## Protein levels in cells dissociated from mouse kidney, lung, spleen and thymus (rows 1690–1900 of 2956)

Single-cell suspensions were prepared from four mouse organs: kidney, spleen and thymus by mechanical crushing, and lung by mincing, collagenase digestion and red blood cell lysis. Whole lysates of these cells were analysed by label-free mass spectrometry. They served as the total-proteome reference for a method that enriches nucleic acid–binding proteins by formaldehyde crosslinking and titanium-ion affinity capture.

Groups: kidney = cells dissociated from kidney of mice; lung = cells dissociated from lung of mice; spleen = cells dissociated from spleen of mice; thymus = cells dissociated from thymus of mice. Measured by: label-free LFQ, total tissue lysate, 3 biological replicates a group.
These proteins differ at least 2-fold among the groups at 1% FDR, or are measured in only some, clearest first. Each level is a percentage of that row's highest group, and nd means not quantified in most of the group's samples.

| gene | protein name | kidney | lung | spleen | thymus |
| --- | --- | --- | --- | --- | --- |
| Gbp3 | Guanylate-binding protein 3 | nd | nd | 100 | 24 |
| Ptges3 | Prostaglandin E synthase 3 | 16 | 36 | 67 | 100 |
| Stxbp2 | Syntaxin-binding protein 2 | 30 | 100 | 31 | 24 |
| Stat3 | Signal transducer and activator of transcription 3 | nd | 18 | 100 | 40 |
| Tsc22d4 | TSC22 domain family protein 4 | nd | nd | 29 | 100 |
| Nap1l4 | Nucleosome assembly protein 1-like 4 | nd | 22 | 53 | 100 |
| Uchl1 | Ubiquitin carboxyl-terminal hydrolase isozyme L1 | nd | nd | 100 | 24 |
| Abcf1 | ATP-binding cassette sub-family F member 1 | 11 | nd | 75 | 100 |
| Arhgap1 | Rho GTPase-activating protein 1 | 29 | 49 | 90 | 100 |
| Bcam | Basal cell adhesion molecule | 4 | 100 | nd | nd |
| Raly | RNA-binding protein Raly | nd | 32 | 98 | 100 |
| Tom1 | Target of Myb1 membrane trafficking protein | nd | 100 | 33 | 23 |
| Rnf114 | E3 ubiquitin-protein ligase RNF114 | nd | 21 | 86 | 100 |
| Rabep2 | Rab GTPase-binding effector protein 2 | nd | nd | 100 | 14 |
| Hdac2 | Histone deacetylase 2 | nd | nd | 21 | 100 |
| Lyrm4 | LYR motif-containing protein 4 | 100 | nd | 17 | 48 |
| Mthfd1 | C-1-tetrahydrofolate synthase, cytoplasmic | 71 | 33 | 69 | 100 |
| Lpcat3 | Lysophospholipid acyltransferase 5 | 100 | 62 | 28 | 33 |
| Mrps2 | Small ribosomal subunit protein uS2m | 100 | 33 | 21 | 32 |
| Mbnl1 | Muscleblind-like protein 1 | nd | 23 | 100 | 84 |
| Ssna1 | Microtubule nucleation factor SSNA1 | nd | nd | 16 | 100 |
| Smarca5 | SWI/SNF-related matrix-associated actin-dependent regulator of chromatin subfamily A member 5 | 18 | 60 | 74 | 100 |
| Gnpda1 | Glucosamine-6-phosphate deaminase 1 | 100 | 45 | 58 | 32 |
| Pgd | 6-phosphogluconate dehydrogenase, decarboxylating | 23 | 100 | 80 | 93 |
| Tmem11 | Transmembrane protein 11, mitochondrial | 100 | 52 | 31 | 24 |
| Mrps21 | Small ribosomal subunit protein bS21m | 100 | 35 | 19 | 19 |
| Bax | Apoptosis regulator BAX | nd | 24 | 100 | 68 |
| Pnp | Purine nucleoside phosphorylase | 24 | 84 | 100 | 55 |
| Grsf1 | G-rich sequence factor 1 | 100 | nd | nd | 12 |
| Snrpd1 | Small nuclear ribonucleoprotein Sm D1 | nd | 26 | 75 | 100 |
| Casp2 | Caspase-2 | nd | nd | 19 | 100 |
| Actc1 | Actin, alpha cardiac muscle 1 | 34 | 85 | 100 | 92 |
| Cd4 | T-cell surface glycoprotein CD4 | nd | nd | 27 | 100 |
| Ppp6c | Serine/threonine-protein phosphatase 6 catalytic subunit | nd | 27 | 37 | 100 |
| Fxr2 | RNA-binding protein FXR2 | nd | nd | 22 | 100 |
| Kdsr | 3-ketodihydrosphingosine reductase | nd | 100 | 26 | nd |
| Dock10 | Dedicator of cytokinesis protein 10 | nd | nd | 100 | 20 |
| Abcb1a | ATP-dependent translocase ABCB1 | 100 | 55 | 13 | nd |
| Dnajb1 | DnaJ homolog subfamily B member 1 | nd | 15 | 30 | 100 |
| Gba1 | Lysosomal acid glucosylceramidase | nd | 100 | 26 | 21 |
| Tbcd | Tubulin-specific chaperone D | 21 | nd | 83 | 100 |
| Fmr1 | Fragile X messenger ribonucleoprotein 1 | nd | nd | 21 | 100 |
| Ptgr1 | Prostaglandin reductase 1 | 17 | 47 | 75 | 100 |
| Fxr1 | RNA-binding protein FXR1 | 12 | 13 | 34 | 100 |
| Wbp11 | WW domain-binding protein 11 | 12 | nd | 88 | 100 |
| Tnfaip8 | Tumor necrosis factor alpha-induced protein 8 | 27 | nd | 45 | 100 |
| Ube2k | Ubiquitin-conjugating enzyme E2 K | nd | 24 | 44 | 100 |
| Lamtor1 | Ragulator complex protein LAMTOR1 | 48 | 100 | 64 | 29 |
| Bin2 | Bridging integrator 2 | nd | 100 | 68 | 40 |
| Arsb | Arylsulfatase B | 39 | 100 | 27 | nd |
| Hspa8 | Heat shock cognate 71 kDa protein | 39 | 90 | 80 | 100 |
| Cks2 | Cyclin-dependent kinases regulatory subunit 2 | nd | nd | 14 | 100 |
| Blvra | Biliverdin reductase A | 35 | 100 | 72 | 70 |
| Pnpo | Pyridoxine-5'-phosphate oxidase | 100 | 76 | 58 | 30 |
| Sgpl1 | Sphingosine-1-phosphate lyase 1 | 43 | 47 | 100 | 31 |
| Mki67 | Proliferation marker protein Ki-67 | 15 | 87 | 100 | 41 |
| Park7 | Parkinson disease protein 7 homolog | 52 | 21 | 100 | 73 |
| Serpine2 | Glia-derived nexin | nd | 100 | 24 | 32 |
| Bola1 | BolA-like protein 1 | 100 | 73 | 32 | 42 |
| Kpna4 | Importin subunit alpha-3 | nd | 26 | 50 | 100 |
| Stk4 | Serine/threonine-protein kinase 4 | nd | 30 | 100 | 92 |
| Arap1 | Arf-GAP with Rho-GAP domain, ANK repeat and PH domain-containing protein 1 | nd | 26 | 100 | 20 |
| Haao | 3-hydroxyanthranilate 3,4-dioxygenase | 100 | nd | 29 | nd |
| Ppp6r3 | Serine/threonine-protein phosphatase 6 regulatory subunit 3 | nd | nd | 35 | 100 |
| Phax | Phosphorylated adapter RNA export protein | nd | nd | 20 | 100 |
| Fam162a | Protein FAM162A | 81 | 100 | 27 | 19 |
| Tpi1 | Triosephosphate isomerase | 100 | 31 | 40 | 53 |
| Psmb9 | Proteasome subunit beta type-9 | nd | 10 | 100 | 53 |
| P06330 | Ig heavy chain V region AC38 205.12 | nd | 23 | 100 | nd |
| Adpgk | ADP-dependent glucokinase | 12 | 100 | 58 | 28 |
| Gpx4 | Phospholipid hydroperoxide glutathione peroxidase GPX4 | 100 | 63 | 33 | 37 |
| Mical1 | [F-actin]-monooxygenase MICAL1 | nd | 29 | 100 | 95 |
| Mrpl48 | Large ribosomal subunit protein mL48 | 100 | 30 | nd | 17 |
| Pdpr | Pyruvate dehydrogenase phosphatase regulatory subunit, mitochondrial | 90 | 100 | 34 | 32 |
| Tor3a | Torsin-3A | nd | 100 | 22 | nd |
| Mtif3 | Translation initiation factor IF-3, mitochondrial | 100 | nd | 22 | nd |
| Prkcd | Protein kinase C delta type | 26 | 100 | 85 | 27 |
| Nmt1 | Glycylpeptide N-tetradecanoyltransferase 1 | nd | 29 | 69 | 100 |
| Nme2 | Nucleoside diphosphate kinase B | 37 | 85 | 77 | 100 |
| Mtif2 | Translation initiation factor IF-2, mitochondrial | 100 | 49 | 30 | 37 |
| Cnpy4 | Protein canopy homolog 4 | 27 | 85 | 65 | 100 |
| Oga | Protein O-GlcNAcase | nd | nd | 29 | 100 |
| Smpd2 | Sphingomyelin phosphodiesterase 2 | 100 | 42 | 19 | 48 |
| Lxn | Latexin | nd | 73 | 28 | 100 |
| Mrps26 | Small ribosomal subunit protein mS26 | 100 | 25 | nd | 32 |
| Vnn1 | Pantetheinase | 100 | 27 | nd | nd |
| Mrpl14 | Large ribosomal subunit protein uL14m | 100 | 39 | 14 | 23 |
| Rpn1 | Dolichyl-diphosphooligosaccharide--protein glycosyltransferase subunit 1 | 100 | 80 | 48 | 42 |
| Def6 | Differentially expressed in FDCP 6 | nd | nd | 28 | 100 |
| Srm | Spermidine synthase | nd | 32 | 53 | 100 |
| Eml3 | Echinoderm microtubule-associated protein-like 3 | nd | nd | 100 | 16 |
| M6pr | Cation-dependent mannose-6-phosphate receptor | 36 | 100 | 56 | 20 |
| Sec63 | Translocation protein SEC63 homolog | 45 | 31 | 25 | 100 |
| Atl3 | Atlastin-3 | 72 | 100 | 40 | 44 |
| Mrpl58 | Large ribosomal subunit protein mL62 | 100 | 29 | 23 | 32 |
| Ap2b1 | AP-2 complex subunit beta | 28 | 99 | 80 | 100 |
| Acp1 | Low molecular weight phosphotyrosine protein phosphatase | 37 | 36 | 64 | 100 |
| Kpna3 | Importin subunit alpha-4 | nd | 27 | 44 | 100 |
| Rpl10/Rpl10l | Large ribosomal subunit protein uL16 | 27 | 47 | 95 | 100 |
| Rps23 | Small ribosomal subunit protein uS12 | nd | 30 | 64 | 100 |
| Rpl21 | Large ribosomal subunit protein eL21 | 23 | 67 | 100 | 96 |
| Hdhd3 | Haloacid dehalogenase-like hydrolase domain-containing protein 3 | 100 | 29 | nd | nd |
| Glrx | Glutaredoxin-1 | nd | 48 | 100 | 30 |
| Polr2a | DNA-directed RNA polymerase II subunit RPB1 | 11 | nd | 71 | 100 |
| Kcnab2 | Voltage-gated potassium channel subunit beta-2 | nd | 25 | 100 | 64 |
| Ube2h | Ubiquitin-conjugating enzyme E2 H | nd | 29 | 51 | 100 |
| Timm13 | Mitochondrial import inner membrane translocase subunit Tim13 | 100 | 35 | 27 | 30 |
| Thrap3 | Thyroid hormone receptor-associated protein 3 | nd | 100 | 53 | 16 |
| Ero1a | ERO1-like protein alpha | 68 | 100 | 33 | 32 |
| Ube2i | SUMO-conjugating enzyme UBC9 | nd | 28 | 85 | 100 |
| Macroh2a1 | Core histone macro-H2A.1 | 31 | 100 | nd | nd |
| Erh | Enhancer of rudimentary homolog | nd | 100 | 38 | 28 |
| H1-4 | Histone H1.4 | nd | 100 | 16 | nd |
| Pebp1 | Phosphatidylethanolamine-binding protein 1 | 54 | 27 | 86 | 100 |
| Mrpl53 | Large ribosomal subunit protein mL53 | 100 | 40 | 32 | 52 |
| Nherf1 | Na(+)/H(+) exchange regulatory cofactor NHE-RF1 | 76 | 39 | 57 | 100 |
| Gss | Glutathione synthetase | 100 | nd | 29 | 56 |
| Nck1 | SH2/SH3 adapter protein Nck1 | nd | 49 | 25 | 100 |
| Wdr82 | WD repeat-containing protein 82 | 20 | 9 | 100 | 84 |
| Iah1 | Isoamyl acetate-hydrolyzing esterase 1 homolog | 100 | 34 | 41 | 31 |
| Memo1 | Protein MEMO1 | 26 | 25 | 34 | 100 |
| Igf2r | Cation-independent mannose-6-phosphate receptor | 63 | 100 | 34 | 81 |
| Dnajb4 | DnaJ homolog subfamily B member 4 | nd | 66 | 12 | 100 |
| Ahcyl1 | S-adenosylhomocysteine hydrolase-like protein 1 | 29 | 100 | 56 | 52 |
| Lck | Proto-oncogene tyrosine-protein kinase LCK | nd | nd | 37 | 100 |
| Ubqln2 | Ubiquilin-2 | nd | 33 | 47 | 100 |
| H1-2 | Histone H1.2 | 100 | 44 | 17 | 12 |
| Galm | Galactose mutarotase | 100 | 19 | 27 | 31 |
| Ahcy | Adenosylhomocysteinase | 54 | 23 | 100 | 79 |
| Cdk6 | Cyclin-dependent kinase 6 | nd | nd | 24 | 100 |
| Tomm40 | Mitochondrial import receptor subunit TOM40 homolog | 100 | 30 | 41 | 48 |
| Pkn1 | Serine/threonine-protein kinase N1 | nd | 21 | 60 | 100 |
| Cd2ap | CD2-associated protein | nd | 26 | 100 | 34 |
| Ube2g2 | Ubiquitin-conjugating enzyme E2 G2 | 38 | 100 | 31 | 29 |
| Lypla2 | Acyl-protein thioesterase 2 | nd | 28 | 100 | 36 |
| Gdpd1 | Lysophospholipase D GDPD1 | nd | 100 | 37 | 25 |
| Slc27a4 | Long-chain fatty acid transport protein 4 | 100 | 17 | 25 | nd |
| Traf3ip3 | TRAF3-interacting JNK-activating modulator | nd | nd | 100 | 18 |
| Rab8b | Ras-related protein Rab-8B | 55 | 100 | 80 | 25 |
| Cxcr4 | C-X-C chemokine receptor type 4 | nd | nd | 16 | 100 |
| Dbnl | Drebrin-like protein | nd | 45 | 100 | 53 |
| Tspan9 | Tetraspanin-9 | 12 | 100 | nd | nd |
| Ermp1 | Endoplasmic reticulum metallopeptidase 1 | 79 | 100 | 44 | 29 |
| Cd27 | CD27 antigen | nd | nd | 21 | 100 |
| Glo1 | Lactoylglutathione lyase | 38 | 26 | 78 | 100 |
| Lamtor3 | Ragulator complex protein LAMTOR3 | 49 | 100 | 64 | 31 |
| Atxn10 | Ataxin-10 | nd | 38 | 32 | 100 |
| Ppp1cb | Serine/threonine-protein phosphatase PP1-beta catalytic subunit | 34 | 80 | 100 | 82 |
| Clpx | ATP-dependent clpX-like chaperone, mitochondrial | 100 | 51 | 20 | 45 |
| Faf2 | FAS-associated factor 2 | 63 | 100 | 42 | 22 |
| Calu | Calumenin | 32 | 100 | 56 | 96 |
| Carmil2 | Capping protein, Arp2/3 and myosin-I linker protein 2 | nd | nd | 21 | 100 |
| Inmt | Indolethylamine N-methyltransferase | 34 | 100 | nd | nd |
| Grpel1 | GrpE protein homolog 1, mitochondrial | 100 | 70 | 28 | 42 |
| Eif4b | Eukaryotic translation initiation factor 4B | nd | 31 | 51 | 100 |
| Hm13 | Signal peptide peptidase | 17 | 88 | 86 | 100 |
| Cmpk1 | UMP-CMP kinase | 27 | 74 | 94 | 100 |
| Slc25a19 | Mitochondrial thiamine pyrophosphate carrier | 100 | nd | 25 | nd |
| Pnkp | Bifunctional polynucleotide phosphatase/kinase | nd | nd | 100 | 28 |
| Hcls1 | Hematopoietic lineage cell-specific protein | nd | 39 | 100 | 90 |
| Nmral1 | NmrA-like family domain-containing protein 1 | nd | 31 | 68 | 100 |
| Slc2a3 | Solute carrier family 2, facilitated glucose transporter member 3 | nd | 100 | 31 | nd |
| Endog | Endonuclease G, mitochondrial | 100 | 33 | 30 | nd |
| Pea15 | Astrocytic phosphoprotein PEA-15 | nd | 93 | 100 | 29 |
| Pla2g4a | Cytosolic phospholipase A2 | nd | 100 | 26 | nd |
| Naa10 | N-alpha-acetyltransferase 10 | nd | nd | 26 | 100 |
| Hsd17b12 | Very-long-chain 3-oxoacyl-CoA reductase | 100 | 95 | 94 | 27 |
| Scly | Selenocysteine lyase | 89 | 28 | 100 | 49 |
| Fmc1 | Protein FMC1 homolog | 100 | nd | nd | 19 |
| Qrsl1 | Glutamyl-tRNA(Gln) amidotransferase subunit A, mitochondrial | 100 | 71 | 31 | 31 |
| Mdh1 | Malate dehydrogenase, cytoplasmic | 73 | 35 | 100 | 68 |
| Rpn2 | Dolichyl-diphosphooligosaccharide--protein glycosyltransferase subunit 2 | 100 | 77 | 52 | 41 |
| Fgd3 | FYVE, RhoGEF and PH domain-containing protein 3 | nd | 20 | 100 | 36 |
| Pml | Protein PML | nd | nd | 100 | 34 |
| Parp3 | Protein mono-ADP-ribosyltransferase PARP3 | nd | nd | 100 | 26 |
| Timm23 | Mitochondrial import inner membrane translocase subunit Tim23 | 100 | 39 | 33 | 32 |
| Mri1 | Methylthioribose-1-phosphate isomerase | 17 | 51 | 100 | 39 |
| Cd3g | T-cell surface glycoprotein CD3 gamma chain | nd | nd | 27 | 100 |
| Fdps | Farnesyl pyrophosphate synthase | nd | 45 | 28 | 100 |
| Pcnp | PEST proteolytic signal-containing nuclear protein | nd | 18 | 37 | 100 |
| Tial1 | Nucleolysin TIAR | 29 | 26 | 79 | 100 |
| Add1 | Alpha-adducin | nd | 69 | 100 | 32 |
| Mad2l1 | Mitotic spindle assembly checkpoint protein MAD2A | nd | nd | 19 | 100 |
| Erp44 | Endoplasmic reticulum resident protein 44 | 77 | 100 | 27 | 31 |
| Cops6 | COP9 signalosome complex subunit 6 | nd | 30 | 54 | 100 |
| Tuba1c | Tubulin alpha-1C chain | 28 | 100 | 28 | 85 |
| Cpsf6 | Cleavage and polyadenylation specificity factor subunit 6 | nd | 12 | 61 | 100 |
| Atp6v1g1 | V-type proton ATPase subunit G 1 | 100 | 40 | 32 | 36 |
| Gnai2 | Guanine nucleotide-binding protein G(i) subunit alpha-2 | 43 | 100 | 43 | 40 |
| Ptprf | Receptor-type tyrosine-protein phosphatase F | 21 | 16 | 15 | 100 |
| Nqo2 | Ribosyldihydronicotinamide dehydrogenase [quinone] | 100 | nd | 57 | 32 |
| Psmd7 | 26S proteasome non-ATPase regulatory subunit 7 | 34 | 83 | 79 | 100 |
| Ripor2 | Rho family-interacting cell polarization regulator 2 | nd | nd | 100 | 26 |
| Ppib | Peptidyl-prolyl cis-trans isomerase B | 100 | 42 | 60 | 38 |
| Vps35l | VPS35 endosomal protein-sorting factor-like | nd | nd | 100 | 29 |
| Ptprcap | Protein tyrosine phosphatase receptor type C-associated protein | nd | 19 | 69 | 100 |
| Crkl | Crk-like protein | nd | 22 | 42 | 100 |
| Mat2b | Methionine adenosyltransferase 2 subunit beta | 32 | 41 | 100 | 91 |
| Ddost | Dolichyl-diphosphooligosaccharide--protein glycosyltransferase 48 kDa subunit | 96 | 100 | 40 | 38 |
| Cnn2 | Calponin-2 | nd | 100 | 92 | 33 |
| Atp2a3 | Sarcoplasmic/endoplasmic reticulum calcium ATPase 3 | nd | 100 | 92 | 43 |
| Arhgap25 | Rho GTPase-activating protein 25 | nd | 29 | 100 | 46 |
| Nucb1 | Nucleobindin-1 | 76 | 100 | 26 | 45 |
| Mrpl22 | Large ribosomal subunit protein uL22m | 100 | 54 | 24 | 40 |
| Wasf2 | Actin-binding protein WASF2 | nd | 39 | 78 | 100 |
| Sirt2 | NAD-dependent protein deacetylase sirtuin-2 | 29 | 100 | 37 | 40 |
| Mrpl43 | Large ribosomal subunit protein mL43 | 100 | 18 | 36 | nd |
| Jpt1 | Jupiter microtubule associated homolog 1 | nd | 31 | 41 | 100 |
| Rock1 | Rho-associated protein kinase 1 | nd | 22 | 80 | 100 |
| Rplp2 | Large ribosomal subunit protein P2 | 38 | 37 | 86 | 100 |
| Mcrip1 | Mapk-regulated corepressor-interacting protein 1 | nd | nd | 24 | 100 |